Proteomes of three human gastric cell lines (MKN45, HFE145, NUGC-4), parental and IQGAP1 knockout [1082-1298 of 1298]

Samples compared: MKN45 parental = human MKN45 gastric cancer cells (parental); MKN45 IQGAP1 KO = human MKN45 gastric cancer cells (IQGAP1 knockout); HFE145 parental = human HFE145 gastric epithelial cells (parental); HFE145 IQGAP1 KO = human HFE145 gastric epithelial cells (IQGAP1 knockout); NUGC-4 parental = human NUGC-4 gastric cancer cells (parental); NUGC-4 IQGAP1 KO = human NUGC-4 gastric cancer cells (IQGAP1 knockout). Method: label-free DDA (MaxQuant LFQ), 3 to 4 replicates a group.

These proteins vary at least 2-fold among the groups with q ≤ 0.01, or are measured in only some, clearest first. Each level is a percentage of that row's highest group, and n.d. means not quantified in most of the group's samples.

| gene | description | MKN45 parental | MKN45 IQGAP1 KO | HFE145 parental | HFE145 IQGAP1 KO | NUGC-4 parental | NUGC-4 IQGAP1 KO |
| --- | --- | --- | --- | --- | --- | --- | --- |
| H2AZ2/H2AZ1 | Histone H2A.V | 45 | 54 | 90 | 100 | 91 | 57 |
| ATP6V0D1 | V-type proton ATPase subunit d 1 | n.d. | 44 | 55 | n.d. | 100 | 67 |
| UBE2L3 | Ubiquitin-conjugating enzyme E2 L3 | 51 | 66 | 100 | 100 | 56 | 46 |
| RALA | Ras-related protein Ral-A | 64 | 72 | 100 | 79 | 41 | 56 |
| HIGD1A | HIG1 domain family member 1A, mitochondrial | 100 | 84 | n.d. | n.d. | 51 | 39 |
| P4HA1 | Prolyl 4-hydroxylase subunit alpha-1 | 57 | 61 | 82 | 100 | 43 | 43 |
| SLC16A1 | Monocarboxylate transporter 1 | 43 | 46 | 54 | 100 | 49 | 90 |
| ANKFY1 | Rabankyrin-5 | 31 | 35 | 53 | 100 | n.d. | n.d. |
| RPS10/RPS10P5 | Small ribosomal subunit protein eS10 | 59 | 70 | 85 | 100 | 47 | 46 |
| MAP1LC3B/MAP1LC3B2 | Microtubule-associated protein 1 light chain 3 beta | 61 | 46 | 100 | 88 | n.d. | n.d. |
| RBM39 | RNA-binding protein 39 | 100 | 68 | 76 | 77 | 42 | 53 |
| YKT6 | Synaptobrevin homolog YKT6 | 92 | 100 | 56 | 39 | 74 | 62 |
| RPL23 | Large ribosomal subunit protein uL14 | 46 | 61 | 89 | 100 | 52 | 46 |
| CRIP2 | Cysteine-rich protein 2 | n.d. | n.d. | 85 | 100 | 46 | 53 |
| FERMT1 | Fermitin family homolog 1 | 85 | 100 | n.d. | n.d. | 46 | 43 |
| PRPF19 | Pre-mRNA-processing factor 19 | 70 | 41 | 61 | 100 | 64 | n.d. |
| GRSF1 | G-rich sequence factor 1 | 73 | 54 | 41 | n.d. | 100 | n.d. |
| API5 | Apoptosis inhibitor 5 | 60 | 55 | 52 | 49 | 77 | 100 |
| RTRAF | RNA transcription, translation and transport factor protein | 63 | 68 | 82 | 100 | 49 | 65 |
| PXN | Paxillin | 38 | 53 | 76 | 100 | 49 | 51 |
| PFDN2 | Prefoldin subunit 2 | 60 | 38 | 87 | 100 | n.d. | 96 |
| AGFG2 | Arf-GAP domain and FG repeat-containing protein 2 | 93 | 40 | n.d. | n.d. | 86 | 100 |
| RIDA | 2-iminobutanoate/2-iminopropanoate deaminase | 43 | 67 | n.d. | n.d. | 96 | 100 |
| STT3A | Dolichyl-diphosphooligosaccharide--protein glycosyltransferase subunit STT3A | 90 | 100 | 59 | 43 | 94 | 65 |
| LRPAP1 | Alpha-2-macroglobulin receptor-associated protein | 39 | 51 | 51 | 46 | 100 | 52 |
| RMDN3 | Regulator of microtubule dynamics protein 3 | 79 | 64 | 46 | n.d. | 100 | 71 |
| MRPS31 | Small ribosomal subunit protein mS31 | 90 | 59 | 36 | n.d. | 59 | 100 |
| ENAH | Protein enabled homolog | 40 | 62 | 79 | 100 | n.d. | n.d. |
| TUBGCP2 | Gamma-tubulin complex component 2 | 56 | 42 | 74 | 100 | n.d. | n.d. |
| FNDC3A | Fibronectin type-III domain-containing protein 3A | 65 | 77 | 58 | 50 | 100 | 62 |
| INF2 | Inverted formin-2 | 81 | 72 | 57 | 46 | 100 | 89 |
| TWF2 | Twinfilin-2 | 45 | 76 | 100 | 93 | n.d. | n.d. |
| CAMK2G | Calcium/calmodulin-dependent protein kinase type II subunit gamma | 48 | 60 | 84 | 100 | n.d. | n.d. |
| SCCPDH | Saccharopine dehydrogenase-like oxidoreductase | 93 | 78 | 100 | 43 | 52 | 82 |
| YIPF4 | Protein YIPF4 | 48 | 60 | n.d. | n.d. | 100 | 61 |
| MT-ND4 | NADH-ubiquinone oxidoreductase chain 4 | 100 | 87 | 50 | n.d. | 95 | 81 |
| TRIP10 | Cdc42-interacting protein 4 | n.d. | n.d. | 89 | 100 | 47 | n.d. |
| SCAMP1 | Secretory carrier-associated membrane protein 1 | 63 | 47 | 93 | 100 | 69 | 55 |
| GLS | Glutaminase kidney isoform, mitochondrial | 100 | 94 | 74 | 46 | 80 | 70 |
| EMC1 | ER membrane protein complex subunit 1 | 71 | 67 | 63 | 47 | 100 | 61 |
| SPINT2 | Kunitz-type protease inhibitor 2 | 100 | 51 | n.d. | n.d. | 28 | n.d. |
| AGPAT5 | 1-acyl-sn-glycerol-3-phosphate acyltransferase epsilon | 48 | 56 | n.d. | n.d. | 100 | 65 |
| ATP5IF1 | ATPase inhibitor, mitochondrial | 42 | n.d. | 40 | n.d. | n.d. | 100 |
| ZW10 | Centromere/kinetochore protein zw10 homolog | 93 | 100 | 91 | 77 | 61 | 45 |
| COX15 | Heme A synthase COX15 | 100 | 87 | 48 | n.d. | 64 | n.d. |
| MTFP1 | Mitochondrial fission process protein 1 | 100 | 71 | 41 | n.d. | 61 | n.d. |
| SSRP1 | FACT complex subunit SSRP1 | 69 | 51 | 88 | 100 | 50 | 77 |
| MACF1 | Microtubule actin crosslinking factor 1 | 52 | 74 | 100 | 89 | 45 | n.d. |
| ADH5 | Alcohol dehydrogenase class-3 | n.d. | 48 | 79 | 100 | n.d. | n.d. |
| CTNND1 | Catenin delta-1 | 76 | 94 | 97 | 100 | 48 | 70 |
| RAB18 | Ras-related protein Rab-18 | 82 | 78 | 81 | 100 | 92 | 50 |
| LSG1 | Large subunit GTPase 1 homolog | 52 | 62 | n.d. | n.d. | 100 | 41 |
| IGF2BP1 | Insulin-like growth factor 2 mRNA-binding protein 1 | 56 | 55 | 90 | 100 | n.d. | n.d. |
| FADS2 | Acyl-CoA 6-desaturase | 100 | 49 | 62 | 40 | n.d. | n.d. |
| TXNDC5 | Thioredoxin domain-containing protein 5 | 96 | 100 | 57 | 50 | 69 | 48 |
| SLC37A4 | Glucose-6-phosphate exchanger SLC37A4 | 43 | 42 | n.d. | n.d. | 100 | 45 |
| NME2/NME1 | Nucleoside diphosphate kinase B | 48 | 67 | 100 | 74 | 85 | 84 |
| SERPINE1 | Plasminogen activator inhibitor 1 | n.d. | n.d. | 100 | 53 | n.d. | n.d. |
| USP9X | Ubiquitin carboxyl-terminal hydrolase 9X | 77 | 74 | 89 | 100 | 46 | 67 |
| TIMP2 | Metalloproteinase inhibitor 2 | n.d. | n.d. | 67 | 100 | 51 | 86 |
| PDCD10 | Programmed cell death protein 10 | 100 | 89 | 92 | 81 | 55 | 46 |
| GOLGA7 | Golgin subfamily A member 7 | 49 | 46 | 94 | 100 | n.d. | n.d. |
| G3BP1 | Ras GTPase-activating protein-binding protein 1 | 66 | 74 | 95 | 100 | 51 | 48 |
| PGD | 6-phosphogluconate dehydrogenase, decarboxylating | 50 | 53 | 68 | 61 | 85 | 100 |
| CLN6 | Ceroid-lipofuscinosis neuronal protein 6 | 62 | 77 | 46 | n.d. | 100 | 64 |
| PCBP2 | Poly(rC)-binding protein 2 | 76 | 60 | 100 | 95 | 51 | 48 |
| TOMM34 | Mitochondrial import receptor subunit TOM34 | 72 | 61 | 100 | 74 | 45 | 49 |
| PRKAR2A | cAMP-dependent protein kinase type II-alpha regulatory subunit | 100 | 71 | 54 | 49 | 60 | n.d. |
| PRDX5 | Peroxiredoxin-5, mitochondrial | 56 | 59 | 51 | 49 | 100 | 89 |
| BPNT1 | 3'(2'),5'-bisphosphate nucleotidase 1 | 55 | 48 | 60 | 53 | 90 | 100 |
| FXYD3 | FXYD domain-containing ion transport regulator 3 | 100 | 56 | n.d. | n.d. | 49 | 48 |
| SLC1A5 | Neutral amino acid transporter B(0) | 100 | 98 | 69 | 86 | 47 | 77 |
| COPS2 | COP9 signalosome complex subunit 2 | 46 | 62 | 100 | 73 | 51 | 60 |
| KTN1 | Kinectin | 63 | 100 | 76 | 68 | 59 | 44 |
| HERC4 | Probable E3 ubiquitin-protein ligase HERC4 | 51 | 46 | 100 | 64 | n.d. | n.d. |
| SLC4A2 | Anion exchange protein 2 | 62 | 67 | 49 | 100 | 80 | 95 |
| NDUFV3 | NADH dehydrogenase [ubiquinone] flavoprotein 3, mitochondrial | 88 | 73 | 49 | n.d. | 100 | 54 |
| LDAH | Lipid droplet-associated hydrolase | n.d. | n.d. | 47 | n.d. | 100 | 73 |
| SH3GL1 | Endophilin-A2 | 85 | 90 | 79 | 100 | 51 | 45 |
| FADS1 | Acyl-CoA (8-3)-desaturase | 75 | 45 | 100 | 82 | n.d. | n.d. |
| FECH | Ferrochelatase, mitochondrial | n.d. | n.d. | 54 | 48 | 100 | 56 |
| ALG11 | GDP-Man:Man(3)GlcNAc(2)-PP-Dol alpha-1,2-mannosyltransferase | 52 | 51 | 45 | n.d. | 100 | n.d. |
| RANBP2 | E3 SUMO-protein ligase RanBP2 | 67 | 46 | 58 | n.d. | 77 | 100 |
| SH3KBP1 | SH3 domain-containing kinase-binding protein 1 | 72 | 65 | 100 | 64 | 46 | 59 |
| TOR1A | Torsin-1A | 47 | 58 | 80 | 54 | 100 | 52 |
| MAOB | Amine oxidase [flavin-containing] B | 86 | 45 | n.d. | n.d. | 100 | 78 |
| SUPT16H | FACT complex subunit SPT16 | 66 | 67 | 83 | 100 | 50 | 65 |
| GDF15 | Growth/differentiation factor 15 | 100 | 87 | n.d. | n.d. | 49 | n.d. |
| RNASET2 | Ribonuclease T2 | 45 | 73 | n.d. | n.d. | 100 | 68 |
| HSPA4 | Heat shock 70 kDa protein 4 | 76 | 66 | 73 | 100 | 49 | 61 |
| GOLGA2 | Golgin subfamily A member 2 | 88 | 64 | 48 | 56 | 100 | 93 |
| M6PR | Cation-dependent mannose-6-phosphate receptor | 53 | 49 | 100 | 94 | 91 | n.d. |
| EDIL3 | EGF-like repeat and discoidin I-like domain-containing protein 3 | n.d. | n.d. | 39 | 100 | n.d. | n.d. |
| CAV1 | Caveolin-1 | 46 | 52 | 100 | 50 | n.d. | n.d. |
| STARD10 | START domain-containing protein 10 | 68 | 75 | n.d. | n.d. | 53 | 100 |
| CD109 | CD109 antigen | 54 | 69 | 54 | 100 | n.d. | n.d. |
| EEF1B2 | Elongation factor 1-beta | 72 | 49 | 64 | 100 | 63 | 78 |
| GNPNAT1 | Glucosamine 6-phosphate N-acetyltransferase | n.d. | 49 | 55 | n.d. | 76 | 100 |
| BAIAP2L1 | BAR/IMD domain-containing adapter protein 2-like 1 | 84 | 100 | n.d. | n.d. | 56 | 63 |
| ACP1 | Low molecular weight phosphotyrosine protein phosphatase | n.d. | n.d. | n.d. | n.d. | 47 | 100 |
| EIF4A2 | Eukaryotic initiation factor 4A-II | 50 | n.d. | 100 | 80 | n.d. | n.d. |
| SLC27A3 | Long-chain fatty acid transport protein 3 | n.d. | n.d. | n.d. | n.d. | 100 | 57 |
| MYO15B | Unconventional myosin-XVB | n.d. | 46 | n.d. | n.d. | 65 | 100 |
| MYO1E | Unconventional myosin-Ie | 58 | n.d. | 100 | 86 | 48 | 95 |
| PYCR2 | Pyrroline-5-carboxylate reductase 2 | 62 | 58 | n.d. | n.d. | 100 | 83 |
| ANKLE2 | Ankyrin repeat and LEM domain-containing protein 2 | 55 | 64 | 100 | 91 | n.d. | n.d. |
| COL5A1 | Collagen alpha-1(V) chain | n.d. | n.d. | 47 | 100 | n.d. | n.d. |
| PLD3 | 5'-3' exonuclease PLD3 | n.d. | n.d. | 60 | 100 | n.d. | n.d. |
| ENO2 | Gamma-enolase | 34 | n.d. | 100 | 70 | n.d. | 46 |
| NIPSNAP1 | Protein NipSnap homolog 1 | 58 | 76 | n.d. | 50 | 100 | 89 |
| AXL | Tyrosine-protein kinase receptor UFO | n.d. | n.d. | 56 | 100 | n.d. | n.d. |
| VIL1 | Villin-1 | 49 | 62 | n.d. | n.d. | 54 | 100 |
| VAMP8 | Vesicle-associated membrane protein 8 | 62 | 54 | n.d. | n.d. | 93 | 100 |
| TGM2 | Protein-glutamine gamma-glutamyltransferase 2 | n.d. | n.d. | 55 | 100 | n.d. | n.d. |
| DNAJC19 | Mitochondrial import inner membrane translocase subunit TIM14 | 73 | 76 | n.d. | n.d. | 100 | 48 |
| FAM83H | Protein FAM83H | 41 | 61 | n.d. | n.d. | 100 | 57 |
| THY1 | Thy-1 membrane glycoprotein | n.d. | n.d. | 100 | 50 | n.d. | n.d. |
| S100A6 | Protein S100-A6 | 58 | 66 | n.d. | n.d. | 54 | 100 |
| EI24 | Etoposide-induced protein 2.4 homolog | 90 | 100 | n.d. | n.d. | 62 | n.d. |
| ZNF185 | Zinc finger protein 185 | n.d. | n.d. | n.d. | n.d. | 59 | 100 |
| PYCARD | Apoptosis-associated speck-like protein containing a CARD | n.d. | n.d. | n.d. | n.d. | 67 | 100 |
| DUSP3 | Dual specificity protein phosphatase 3 | n.d. | n.d. | 100 | 63 | 42 | 87 |
| GALNT3 | Polypeptide N-acetylgalactosaminyltransferase 3 | 55 | 76 | n.d. | n.d. | 100 | 56 |
| GNAI1 | Guanine nucleotide-binding protein G(i) subunit alpha-1 | n.d. | n.d. | 100 | 57 | n.d. | n.d. |
| COA6 | Cytochrome c oxidase assembly factor 6 homolog | n.d. | 50 | n.d. | n.d. | 100 | 75 |
| EPCAM | Epithelial cell adhesion molecule | 100 | 84 | n.d. | n.d. | 50 | 81 |
| TIGAR | Fructose-2,6-bisphosphatase TIGAR | 100 | 53 | n.d. | n.d. | 48 | n.d. |
| AKAP1 | A-kinase anchor protein 1, mitochondrial | 77 | 65 | n.d. | n.d. | 100 | 70 |
| TAPBP | Tapasin | 100 | 98 | 57 | n.d. | 74 | n.d. |
| COL17A1 | Collagen alpha-1(XVII) chain | 59 | 100 | n.d. | n.d. | n.d. | n.d. |
| CES2 | Cocaine esterase | n.d. | n.d. | n.d. | n.d. | 100 | 64 |
| TRAPPC3 | Trafficking protein particle complex subunit 3 | n.d. | 58 | 100 | n.d. | n.d. | n.d. |
| ANO1 | Anoctamin-1 | 100 | 62 | n.d. | n.d. | n.d. | n.d. |
| AKR1B10 | Aldo-keto reductase family 1 member B10 | n.d. | n.d. | n.d. | n.d. | 100 | 79 |
| BDH1 | D-beta-hydroxybutyrate dehydrogenase, mitochondrial | 56 | 62 | n.d. | n.d. | 100 | 68 |
| GPC6 | Glypican-6 | n.d. | n.d. | 47 | 100 | n.d. | n.d. |
| AK3 | GTP:AMP phosphotransferase AK3, mitochondrial | 61 | 76 | n.d. | n.d. | 100 | 98 |
| MTCH1 | Mitochondrial carrier homolog 1 | 89 | 69 | 100 | 55 | 49 | n.d. |
| EMC8 | ER membrane protein complex subunit 8 | 69 | 66 | n.d. | n.d. | 100 | 86 |
| TRIM23 | E3 ubiquitin-protein ligase TRIM23 | 54 | 70 | n.d. | n.d. | 62 | 100 |
| EPHB2 | Ephrin type-B receptor 2 | n.d. | n.d. | 65 | 100 | n.d. | n.d. |
| BTF3L4 | Transcription factor BTF3 homolog 4 | 57 | 89 | 100 | 86 | n.d. | n.d. |
| AQP5 | Aquaporin-5 | n.d. | n.d. | n.d. | n.d. | 100 | 62 |
| SEC62 | Translocation protein SEC62 | 77 | 89 | 58 | n.d. | 100 | 68 |
| NRP1 | Neuropilin-1 | n.d. | n.d. | 63 | 100 | n.d. | n.d. |
| SEPTIN6 | Septin-6 | 77 | 100 | 67 | 81 | n.d. | n.d. |
| MICALL1 | MICAL-like protein 1 | n.d. | n.d. | 72 | 100 | n.d. | n.d. |
| CRTAP | Cartilage-associated protein | 72 | 54 | 100 | 74 | n.d. | n.d. |
| LLGL1 | Lethal(2) giant larvae protein homolog 1 | n.d. | n.d. | 73 | 100 | n.d. | n.d. |
| MMAB | Corrinoid adenosyltransferase MMAB | n.d. | n.d. | n.d. | n.d. | 100 | 68 |
| NUDT19 | Acyl-coenzyme A diphosphatase NUDT19 | 95 | 100 | n.d. | n.d. | 92 | 60 |
| DNMBP | Dynamin-binding protein | 65 | 50 | 100 | 89 | n.d. | n.d. |
| PACS1 | Phosphofurin acidic cluster sorting protein 1 | n.d. | n.d. | 81 | 100 | n.d. | n.d. |
| GNB4 | Guanine nucleotide-binding protein subunit beta-4 | n.d. | n.d. | 80 | 100 | n.d. | n.d. |
| PAWR | PRKC apoptosis WT1 regulator protein | n.d. | n.d. | 70 | 100 | n.d. | n.d. |
| AFAP1L2 | Actin filament-associated protein 1-like 2 | 66 | n.d. | n.d. | n.d. | 57 | 100 |
| GLIPR2 | Golgi-associated plant pathogenesis-related protein 1 | n.d. | n.d. | 60 | 100 | n.d. | n.d. |
| SNX9 | Sorting nexin-9 | n.d. | 61 | 100 | 96 | n.d. | n.d. |
| PRAF2 | PRA1 family protein 2 | n.d. | n.d. | 100 | 71 | n.d. | n.d. |
| ABCC3 | ATP-binding cassette sub-family C member 3 | n.d. | n.d. | n.d. | n.d. | 74 | 100 |
| AGR3 | Anterior gradient protein 3 | 73 | 100 | n.d. | n.d. | n.d. | n.d. |
| CDH2 | Cadherin-2 | n.d. | n.d. | 82 | 100 | n.d. | n.d. |
| UGT8 | 2-hydroxyacylsphingosine 1-beta-galactosyltransferase | 91 | 76 | n.d. | n.d. | 100 | n.d. |
| COL1A1 | Collagen alpha-1(I) chain | n.d. | n.d. | 74 | 100 | n.d. | n.d. |
| HPGD | 15-hydroxyprostaglandin dehydrogenase [NAD(+)] | 72 | 100 | n.d. | n.d. | n.d. | n.d. |
| SDF2L1 | Stromal cell-derived factor 2-like protein 1 | 58 | 64 | 74 | n.d. | 100 | 88 |
| MT-CO1 | Cytochrome c oxidase subunit 1 | 100 | 79 | n.d. | n.d. | 62 | 62 |
| UFC1 | Ubiquitin-fold modifier-conjugating enzyme 1 | 78 | 77 | n.d. | n.d. | 100 | 83 |
| STXBP1 | Syntaxin-binding protein 1 | n.d. | n.d. | 100 | 85 | n.d. | n.d. |
| CDK4 | Cyclin-dependent kinase 4 | n.d. | n.d. | 89 | 100 | n.d. | n.d. |
| DOCK7 | Dedicator of cytokinesis protein 7 | 81 | 92 | 100 | 94 | n.d. | n.d. |
| RFTN1 | Raftlin | n.d. | n.d. | 100 | 76 | n.d. | n.d. |
| MRC2 | C-type mannose receptor 2 | n.d. | n.d. | 77 | 100 | n.d. | n.d. |
| CKMT1A | Creatine kinase U-type, mitochondrial | 76 | 95 | n.d. | n.d. | 100 | 83 |
| MUC5B | Mucin-5B | n.d. | n.d. | n.d. | n.d. | 78 | 100 |
| LSR | Lipolysis-stimulated lipoprotein receptor | 80 | 73 | n.d. | n.d. | 74 | 100 |
| CAVIN3 | Caveolae-associated protein 3 | n.d. | n.d. | 100 | 78 | n.d. | n.d. |
| TMED5 | Transmembrane emp24 domain-containing protein 5 | 79 | 76 | n.d. | n.d. | 100 | 95 |
| PEX11A | Peroxisomal membrane protein 11A | n.d. | n.d. | n.d. | n.d. | 100 | 79 |
| AKAP12 | A-kinase anchor protein 12 | n.d. | n.d. | 81 | 100 | n.d. | n.d. |
| TGFBI | Transforming growth factor-beta-induced protein ig-h3 | n.d. | n.d. | 78 | 100 | n.d. | n.d. |
| MAP1A | Microtubule-associated protein 1A | n.d. | n.d. | 100 | 90 | n.d. | n.d. |
| TRPV2 | Transient receptor potential cation channel subfamily V member 2 | n.d. | n.d. | 100 | 91 | n.d. | n.d. |
| RMDN1 | Regulator of microtubule dynamics protein 1 | n.d. | n.d. | n.d. | n.d. | 100 | 84 |
| S100A4 | Protein S100-A4 | 100 | 92 | n.d. | n.d. | n.d. | n.d. |
| COL1A2 | Collagen alpha-2(I) chain | n.d. | n.d. | 83 | 100 | n.d. | n.d. |
| ANKRD22 | Ankyrin repeat domain-containing protein 22 | 94 | 100 | n.d. | n.d. | n.d. | n.d. |
| MYL9 | Myosin regulatory light polypeptide 9 | n.d. | n.d. | 84 | 100 | n.d. | n.d. |
| CLIP1 | CAP-Gly domain-containing linker protein 1 | n.d. | n.d. | 83 | 100 | n.d. | n.d. |
| ALDH3B1 | Aldehyde dehydrogenase family 3 member B1 | n.d. | n.d. | n.d. | n.d. | 82 | 100 |
| UGT1A10/UGT1A8/UGT1A7 | UDP-glucuronosyltransferase 1A10 | n.d. | n.d. | n.d. | n.d. | 100 | 82 |
| ANXA10 | Annexin A10 | 78 | 100 | n.d. | n.d. | n.d. | n.d. |
| PPP2R5D | Serine/threonine-protein phosphatase 2A 56 kDa regulatory subunit delta isoform | 86 | 79 | 82 | 100 | n.d. | n.d. |
| NIPSNAP2 | Protein NipSnap homolog 2 | 100 | 94 | n.d. | n.d. | 86 | 84 |
| CYB5A | Cytochrome b5 | 84 | 96 | n.d. | n.d. | 89 | 100 |
| VPS33A | Vacuolar protein sorting-associated protein 33A | n.d. | n.d. | 93 | 100 | n.d. | n.d. |
| UCHL1 | Ubiquitin carboxyl-terminal hydrolase isozyme L1 | n.d. | n.d. | 88 | 100 | n.d. | n.d. |
| DDR1 | Epithelial discoidin domain-containing receptor 1 | 100 | 89 | n.d. | n.d. | n.d. | n.d. |
| NRP2 | Neuropilin-2 | n.d. | n.d. | 90 | 100 | n.d. | n.d. |
| MLKL | Mixed lineage kinase domain-like protein | 94 | 100 | n.d. | n.d. | n.d. | n.d. |
| SLC1A1 | Excitatory amino acid transporter 3 | n.d. | n.d. | n.d. | n.d. | 100 | 91 |
| GATM | Glycine amidinotransferase, mitochondrial | 100 | 93 | n.d. | n.d. | n.d. | n.d. |
| ABCA6 | ATP-binding cassette sub-family A member 6 | n.d. | n.d. | n.d. | n.d. | 100 | 96 |
| COL6A1 | Collagen alpha-1(VI) chain | n.d. | n.d. | 100 | 99 | n.d. | n.d. |
| NMES1 | Normal mucosa of esophagus-specific gene 1 protein | 94 | 100 | n.d. | n.d. | n.d. | n.d. |
| FAR2 | Fatty acyl-CoA reductase 2 | n.d. | n.d. | n.d. | n.d. | 100 | 94 |
| PALM2AKAP2 | PALM2-AKAP2 fusion protein | n.d. | n.d. | 95 | 100 | n.d. | n.d. |
| MAOA | Amine oxidase [flavin-containing] A | 100 | 98 | n.d. | n.d. | n.d. | n.d. |
| DAG1 | Dystroglycan 1 | n.d. | n.d. | 98 | 100 | n.d. | n.d. |
| MYL1/MYL3 | Myosin light chain 1/3, skeletal muscle isoform | n.d. | n.d. | 100 | 97 | n.d. | n.d. |
| COL6A2 | Collagen alpha-2(VI) chain | n.d. | n.d. | 97 | 100 | n.d. | n.d. |
| PLIN4 | Perilipin-4 | 99 | 100 | n.d. | n.d. | n.d. | n.d. |
| APPL2 | DCC-interacting protein 13-beta | n.d. | n.d. | 100 | 99 | n.d. | n.d. |
| DECR2 | Peroxisomal 2,4-dienoyl-CoA reductase [(3E)-enoyl-CoA-producing] | n.d. | n.d. | n.d. | n.d. | 100 | 100 |
| MAL2 | Protein MAL2 | n.d. | n.d. | n.d. | n.d. | 100 | n.d. |
| IGFBP3 | Insulin-like growth factor-binding protein 3 | n.d. | n.d. | n.d. | n.d. | 100 | n.d. |
| PIGR | Polymeric immunoglobulin receptor | n.d. | n.d. | n.d. | n.d. | 100 | n.d. |